## Proteome of mouse C2C12 myotubes after T-cadherin knockdown, with and without adiponectin

T-cadherin (Cdh13) is an atypical, GPI-anchored cadherin that binds adiponectin, and the study proposes that it dampens ERK signaling in muscle and heart. Differentiated C2C12 mouse myotubes were transfected with either a control siRNA or an siRNA against T-cadherin. They were then cultured with or without 10 µg/mL adiponectin for 24 hours. ERK signaling generally favours proliferation over terminal muscle differentiation.

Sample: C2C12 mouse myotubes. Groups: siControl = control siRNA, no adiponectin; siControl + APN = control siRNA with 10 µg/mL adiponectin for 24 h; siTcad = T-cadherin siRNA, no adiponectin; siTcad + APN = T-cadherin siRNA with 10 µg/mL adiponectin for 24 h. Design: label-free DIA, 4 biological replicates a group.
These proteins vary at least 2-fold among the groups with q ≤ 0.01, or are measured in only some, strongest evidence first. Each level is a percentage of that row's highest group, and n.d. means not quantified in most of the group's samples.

Cadherin-13 (Cdh13) [Q9WTR5]: siControl = 98, siControl + APN = 100, siTcad = 5, siTcad + APN = 4; Guanylate-binding protein 1 (Gbp1) [Q01514]: siControl = 21, siControl + APN = 22, siTcad = 97, siTcad + APN = 100; Guanylate-binding protein 2 (Gbp2) [Q9Z0E6]: siControl = 24, siControl + APN = 21, siTcad = 93, siTcad + APN = 100; Myosin regulatory light chain 2, ventricular/cardiac muscle isoform (Myl2) [P51667]: siControl = 100, siControl + APN = 86, siTcad = 5, siTcad + APN = 5; Calponin-1 (Cnn1) [Q08091]: siControl = 26, siControl + APN = 22, siTcad = 99, siTcad + APN = 100; Collagen alpha-1(I) chain (Col1a1) [P11087]: siControl = 32, siControl + APN = 33, siTcad = 95, siTcad + APN = 100; Atypical kinase COQ8A, mitochondrial (Coq8a) [Q60936]: siControl = 100, siControl + APN = 99, siTcad = 33, siTcad + APN = 34; Parvalbumin alpha (Pvalb) [P32848]: siControl = 84, siControl + APN = 100, siTcad = 30, siTcad + APN = 27; Guanylate-binding protein 3 (Gbp3) [Q61107]: siControl = 19, siControl + APN = 14, siTcad = 81, siTcad + APN = 100; Targeting protein for Xklp2 (Tpx2) [A2APB8]: siControl = 25, siControl + APN = 21, siTcad = 96, siTcad + APN = 100; Hyaluronan mediated motility receptor (Hmmr) [Q00547]: siControl = 21, siControl + APN = 21, siTcad = 100, siTcad + APN = 88; Myosin-4 (Myh4) [Q5SX39]: siControl = 100, siControl + APN = 94, siTcad = 35, siTcad + APN = 35; Periostin (Postn) [Q62009]: siControl = 35, siControl + APN = 35, siTcad = 87, siTcad + APN = 100; DNA topoisomerase 2-alpha (Top2a) [Q01320]: siControl = 38, siControl + APN = 42, siTcad = 96, siTcad + APN = 100; Collagen alpha-1(V) chain (Col5a1) [O88207]: siControl = 38, siControl + APN = 38, siTcad = 94, siTcad + APN = 100; Plasminogen activator inhibitor 2, macrophage (Serpinb2) [P12388]: siControl = 37, siControl + APN = 29, siTcad = 100, siTcad + APN = 100; Prolargin (Prelp) [Q9JK53]: siControl = 40, siControl + APN = 36, siTcad = 98, siTcad + APN = 100; Collagen alpha-2(I) chain (Col1a2) [Q01149]: siControl = 42, siControl + APN = 40, siTcad = 93, siTcad + APN = 100; Ribonucleoside-diphosphate reductase subunit M2 (Rrm2) [P11157]: siControl = 41, siControl + APN = 43, siTcad = 96, siTcad + APN = 100; Anillin (Anln) [Q8K298]: siControl = 44, siControl + APN = 41, siTcad = 99, siTcad + APN = 100; Calsequestrin-1 (Casq1) [O09165]: siControl = 93, siControl + APN = 100, siTcad = 42, siTcad + APN = 39; H-2 class I histocompatibility antigen, Q8 alpha chain (H2-Q8) [P14430]: siControl = 24, siControl + APN = 14, siTcad = 91, siTcad + APN = 100.
Myosin-6 (Myh6) [Q02566]: siControl = 92, siControl + APN = 100, siTcad = 26, siTcad + APN = 14; Tenascin (Tnc) [Q80YX1]: siControl = 38, siControl + APN = 38, siTcad = 92, siTcad + APN = 100; Myoglobin (Mb) [P04247]: siControl = 85, siControl + APN = 100, siTcad = 38, siTcad + APN = 33; Transgelin (Tagln) [P37804]: siControl = 44, siControl + APN = 44, siTcad = 97, siTcad + APN = 100; Glutathione S-transferase A1 (Gsta1) [P13745]: siControl = 100, siControl + APN = 97, siTcad = 46, siTcad + APN = 46; G1/S-specific cyclin-D1 (Ccnd1) [P25322]: siControl = 39, siControl + APN = 40, siTcad = 99, siTcad + APN = 100; Transforming acidic coiled-coil-containing protein 3 (Tacc3) [Q9JJ11]: siControl = 28, siControl + APN = 30, siTcad = 99, siTcad + APN = 100; Actin-binding LIM protein 3 (Ablim3) [Q69ZX8]: siControl = 100, siControl + APN = 95, siTcad = 37, siTcad + APN = 41; Fibulin-5 (Fbln5) [Q9WVH9]: siControl = 46, siControl + APN = 44, siTcad = 93, siTcad + APN = 100; Dehydrogenase/reductase SDR family member 7C (Dhrs7c) [Q8CHS7]: siControl = 100, siControl + APN = 93, siTcad = 44, siTcad + APN = 41; Myosin-8 (Myh8) [P13542]: siControl = 91, siControl + APN = 100, siTcad = 40, siTcad + APN = 40; Cingulin-like protein 1 (Cgnl1) [Q6AW69]: siControl = 30, siControl + APN = 29, siTcad = 100, siTcad + APN = 93; Carbonic anhydrase 3 (Ca3) [P16015]: siControl = 49, siControl + APN = 46, siTcad = 96, siTcad + APN = 100; Solute carrier family 2, facilitated glucose transporter member 6 (Slc2a6) [Q3UDF0]: siControl = 95, siControl + APN = 100, siTcad = 39, siTcad + APN = 35; Kinesin-like protein KIF26B (Kif26b) [Q7TNC6]: siControl = 44, siControl + APN = 38, siTcad = 84, siTcad + APN = 100; Kinesin-like protein KIF11 (Kif11) [Q6P9P6]: siControl = 29, siControl + APN = 35, siTcad = 100, siTcad + APN = 99; Myosin-1 (Myh1) [Q5SX40]: siControl = 92, siControl + APN = 100, siTcad = 41, siTcad + APN = 40; Alanine aminotransferase 1 (Gpt) [Q8QZR5]: siControl = 100, siControl + APN = 97, siTcad = 40, siTcad + APN = 42; Beta-taxilin (Txlnb) [Q8VBT1]: siControl = 100, siControl + APN = 92, siTcad = 50, siTcad + APN = 46; Ryanodine receptor 1 (Ryr1) [E9PZQ0]: siControl = 100, siControl + APN = 97, siTcad = 48, siTcad + APN = 45; Sarcalumenin (Srl) [Q7TQ48]: siControl = 100, siControl + APN = 96, siTcad = 49, siTcad + APN = 46; Peroxidasin homolog (Pxdn) [Q3UQ28]: siControl = 51, siControl + APN = 49, siTcad = 95, siTcad + APN = 100.
Protein regulator of cytokinesis 1 (Prc1) [Q99K43]: siControl = 42, siControl + APN = 44, siTcad = 95, siTcad + APN = 100; Kinetochore protein Spc25 (Spc25) [Q3UA16]: siControl = 41, siControl + APN = 48, siTcad = 100, siTcad + APN = 93; C->U-editing enzyme APOBEC-2 (Apobec2) [Q9WV35]: siControl = 91, siControl + APN = 100, siTcad = 49, siTcad + APN = 46; Proliferation marker protein Ki-67 (Mki67) [E9PVX6]: siControl = 46, siControl + APN = 46, siTcad = 97, siTcad + APN = 100; Interferon-induced helicase C domain-containing protein 1 (Ifih1) [Q8R5F7]: siControl = 44, siControl + APN = 37, siTcad = 100, siTcad + APN = 100; Myosin regulatory light polypeptide 9 (Myl9) [Q9CQ19]: siControl = 51, siControl + APN = 47, siTcad = 95, siTcad + APN = 100; Collagen alpha-1(II) chain (Col2a1) [P28481]: siControl = 40, siControl + APN = 40, siTcad = 93, siTcad + APN = 100; Complement C1s-1 subcomponent (C1s1) [Q8CG14]: siControl = 24, siControl + APN = 53, siTcad = 66, siTcad + APN = 100; Myosin-7B (Myh7b) [A2AQP0]: siControl = 100, siControl + APN = 100, siTcad = 38, siTcad + APN = 41; Collagen alpha-2(V) chain (Col5a2) [Q3U962]: siControl = 51, siControl + APN = 49, siTcad = 96, siTcad + APN = 100; Cellular retinoic acid-binding protein 1 (Crabp1) [P62965]: siControl = 38, siControl + APN = 41, siTcad = 93, siTcad + APN = 100; Integrin alpha-11 (Itga11) [P61622]: siControl = 45, siControl + APN = 41, siTcad = 94, siTcad + APN = 100; Lymphokine-activated killer T-cell-originated protein kinase (Pbk) [Q9JJ78]: siControl = 46, siControl + APN = 54, siTcad = 100, siTcad + APN = 96; Complement C1r-A subcomponent (C1ra) [Q8CG16]: siControl = 34, siControl + APN = 53, siTcad = 75, siTcad + APN = 100; Leiomodin-3 (Lmod3) [E9QA62]: siControl = 100, siControl + APN = 100, siTcad = 52, siTcad + APN = 50; Lysyl oxidase homolog 1 (Loxl1) [P97873]: siControl = 54, siControl + APN = 49, siTcad = 100, siTcad + APN = 97; Caspase-7 (Casp7) [P97864]: siControl = 46, siControl + APN = 49, siTcad = 97, siTcad + APN = 100; Cysteine and glycine-rich protein 3 (Csrp3) [P50462]: siControl = 100, siControl + APN = 95, siTcad = 53, siTcad + APN = 48; Flavin-containing monooxygenase 1 (Fmo1) [P50285]: siControl = 94, siControl + APN = 100, siTcad = 45, siTcad + APN = 49; Carbonic anhydrase 2 (Ca2) [P00920]: siControl = 58, siControl + APN = 48, siTcad = 100, siTcad + APN = 96; Extracellular superoxide dismutase [Cu-Zn] (Sod3) [O09164]: siControl = 46, siControl + APN = 55, siTcad = 100, siTcad + APN = 99; Coiled-coil domain-containing protein 18 (Ccdc18) [Q640L5]: siControl = 100, siControl + APN = 69, siTcad = 42, siTcad + APN = 30.
Protein mono-ADP-ribosyltransferase PARP10 (Parp10) [Q8CIE4]: siControl = 50, siControl + APN = 52, siTcad = 100, siTcad + APN = 97; Apolipoprotein B receptor (Apobr) [Q8VBT6]: siControl = 44, siControl + APN = 33, siTcad = 85, siTcad + APN = 100; Microtubule-associated protein tau (Mapt) [P10637]: siControl = 95, siControl + APN = 100, siTcad = 47, siTcad + APN = 38; SPARC-related modular calcium-binding protein 2 (Smoc2) [Q8CD91]: siControl = 30, siControl + APN = 43, siTcad = 100, siTcad + APN = 100; Sphingosine-1-phosphate lyase 1 (Sgpl1) [Q8R0X7]: siControl = 100, siControl + APN = 92, siTcad = 49, siTcad + APN = 51; Low density lipoprotein receptor adapter protein 1 (Ldlrap1) [Q8C142]: siControl = 46, siControl + APN = 50, siTcad = 100, siTcad + APN = 97; Dual specificity phosphatase 28 (Dusp28) [Q8BTR5]: siControl = 100, siControl + APN = 87, siTcad = 48, siTcad + APN = 43; Calpain-3 (Capn3) [Q64691]: siControl = 77, siControl + APN = 100, siTcad = 38, siTcad + APN = 38; Torsin-3A (Tor3a) [Q9ER38]: siControl = 100, siControl + APN = 83, siTcad = 48, siTcad + APN = 52; Thrombospondin type-1 domain-containing protein 4 (Thsd4) [Q3UTY6]: siControl = 32, siControl + APN = 41, siTcad = 100, siTcad + APN = 93; von Willebrand factor A domain-containing protein 1 (Vwa1) [Q8R2Z5]: siControl = 55, siControl + APN = 47, siTcad = 88, siTcad + APN = 100; Tubulointerstitial nephritis antigen-like (Tinagl1) [Q99JR5]: siControl = 49, siControl + APN = 36, siTcad = 75, siTcad + APN = 100; Actin, alpha skeletal muscle (Acta1) [P68134]: siControl = 100, siControl + APN = 87, siTcad = 50, siTcad + APN = 48; Epithelial discoidin domain-containing receptor 1 (Ddr1) [Q03146]: siControl = 100, siControl + APN = 51, siTcad = 41, siTcad + APN = 36; Ephrin-B2 (Efnb2) [P52800]: siControl = 42, siControl + APN = 41, siTcad = 100, siTcad + APN = 85; Adipocyte enhancer-binding protein 1 (Aebp1) [Q640N1]: siControl = 53, siControl + APN = 48, siTcad = 89, siTcad + APN = 100; Immunoglobulin superfamily member 10 (Igsf10) [Q3V1M1]: siControl = 36, siControl + APN = 40, siTcad = 82, siTcad + APN = 100; Chromatin assembly factor 1 subunit B (Chaf1b) [Q9D0N7]: siControl = 47, siControl + APN = 54, siTcad = 100, siTcad + APN = 94; Zinc finger protein 260 (Znf260) [Q62513]: siControl = 24, siControl + APN = 60, siTcad = 92, siTcad + APN = 100; Zinc finger protein 568 (Znf568) [E9PYI1]: siControl = 100, siControl + APN = 85, siTcad = 42, siTcad + APN = 27; Leiomodin-1 (Lmod1) [Q8BVA4]: siControl = 62, siControl + APN = 50, siTcad = 100, siTcad + APN = 99; Sterile alpha motif domain-containing protein 9-like (Samd9l) [Q69Z37]: siControl = 46, siControl + APN = 48, siTcad = 100, siTcad + APN = 94.
SH3 domain-binding glutamic acid-rich protein (Sh3bgr) [Q9WUZ7]: siControl = 100, siControl + APN = 95, siTcad = 49, siTcad + APN = 49; Protein phosphatase 1E (Ppm1e) [Q80TL0]: siControl = 100, siControl + APN = 99, siTcad = 56, siTcad + APN = 50; Protein diaphanous homolog 3 (Diaph3) [Q9Z207]: siControl = 48, siControl + APN = 47, siTcad = 89, siTcad + APN = 100; Kinesin heavy chain isoform 5C (Kif5c) [P28738]: siControl = 54, siControl + APN = 48, siTcad = 86, siTcad + APN = 100; Zinc finger matrin-type protein 3 (Zmat3) [O54836]: siControl = 47, siControl + APN = 51, siTcad = 100, siTcad + APN = 93; Protein-arginine deiminase type-2 (Padi2) [Q08642]: siControl = 92, siControl + APN = 100, siTcad = 70, siTcad + APN = 41; F-BAR and double SH3 domains protein 2 (Fchsd2) [Q3USJ8]: siControl = 51, siControl + APN = 49, siTcad = 100, siTcad + APN = 94; Chromatin assembly factor 1 subunit A (Chaf1a) [Q9QWF0]: siControl = 34, siControl + APN = 82, siTcad = 83, siTcad + APN = 100; Caspase-1 (Casp1) [P29452]: siControl = 47, siControl + APN = 56, siTcad = 87, siTcad + APN = 100; L-xylulose reductase (Dcxr) [Q91X52]: siControl = 63, siControl + APN = 49, siTcad = 100, siTcad + APN = 92; Ubiquitin carboxyl-terminal hydrolase 54 (Usp54) [Q8BL06]: siControl = 41, siControl + APN = 42, siTcad = 67, siTcad + APN = 100; Protein O-mannosyl-transferase 1 (Pomt1) [Q8R2R1]: siControl = 95, siControl + APN = 100, siTcad = 59, siTcad + APN = 41; Ubiquitin carboxyl-terminal hydrolase 45 (Usp45) [Q8K387]: siControl = 47, siControl + APN = 98, siTcad = 100, siTcad + APN = 94; Rho guanine nucleotide exchange factor TIAM1 (Tiam1) [Q60610]: siControl = 47, siControl + APN = 48, siTcad = 81, siTcad + APN = 100; Tyrosyl-DNA phosphodiesterase 2 (Tdp2) [Q9JJX7]: siControl = 42, siControl + APN = 57, siTcad = 100, siTcad + APN = 85; E3 ubiquitin-protein ligase TRIM63 (Trim63) [Q38HM4]: siControl = 100, siControl + APN = 93, siTcad = 42, siTcad + APN = 41; Sodium channel protein type 5 subunit alpha (Scn5a) [Q9JJV9]: siControl = 47, siControl + APN = 57, siTcad = 98, siTcad + APN = 100; Kinesin-like protein KIF20A (Kif20a) [P97329]: siControl = 48, siControl + APN = 48, siTcad = 79, siTcad + APN = 100; Prostaglandin reductase-3 (Ptgr3) [Q8BGC4]: siControl = 100, siControl + APN = 98, siTcad = 92, siTcad + APN = 41; UDP-N-acetylglucosamine transferase subunit ALG13 (Alg13) [Q9D8C3]: siControl = 100, siControl + APN = 86, siTcad = 51, siTcad + APN = 50; Glucoside xylosyltransferase 1 (Gxylt1) [Q3UHH8]: siControl = 72, siControl + APN = 49, siTcad = 91, siTcad + APN = 100; 3',5'-cyclic-AMP phosphodiesterase 4A (Pde4a) [O89084]: siControl = 43, siControl + APN = 64, siTcad = 100, siTcad + APN = 87.
Kinetochore protein Spc24 (Spc24) [Q9D083]: siControl = 77, siControl + APN = 40, siTcad = 96, siTcad + APN = 100; Signal-induced proliferation-associated 1-like protein 3 (Sipa1l3) [G3X9J0]: siControl = 41, siControl + APN = 65, siTcad = 71, siTcad + APN = 100; LysM and putative peptidoglycan-binding domain-containing protein 1 (Lysmd1) [Q9D0E3]: siControl = 98, siControl + APN = 100, siTcad = 43, siTcad + APN = 54; Xaa-Pro aminopeptidase 2 (Xpnpep2) [B1AVD1]: siControl = 100, siControl + APN = 99, siTcad = 49, siTcad + APN = 68; Oxidized purine nucleoside triphosphate hydrolase (Nudt1) [P53368]: siControl = 100, siControl + APN = 78, siTcad = 49, siTcad + APN = 45; Short-chain dehydrogenase/reductase 3 (Dhrs3) [O88876]: siControl = 100, siControl + APN = 75, siTcad = 47, siTcad + APN = 55; Rho-related GTP-binding protein RhoQ (Rhoq) [Q8R527]: siControl = 62, siControl + APN = 49, siTcad = 100, siTcad + APN = 62; Disks large homolog 3 (Dlg3) [P70175]: siControl = 47, siControl + APN = 67, siTcad = 75, siTcad + APN = 100; LanC-like protein 3 (Lancl3) [Q8CD19]: siControl = 48, siControl + APN = 60, siTcad = 100, siTcad + APN = 92; Serine/threonine-protein kinase Nek6 (Nek6) [Q9ES70]: siControl = 55, siControl + APN = 50, siTcad = 86, siTcad + APN = 100.

Cadherin-13 is low in both knockdown groups, which confirms the knockdown. Those groups also have lower levels of mature muscle proteins (Myh4, Myl2, parvalbumin, calsequestrin-1, myoglobin) and higher levels of cell-cycle proteins (Top2a, Rrm2, cyclin D1, Tpx2) and fibrillar collagens, which points to fewer differentiated myotubes or more proliferating cells in those cultures. Interferon-inducible guanylate-binding proteins and an MHC class I chain also rise with the knockdown, which may reflect an innate response to the targeting siRNA rather than loss of T-cadherin itself.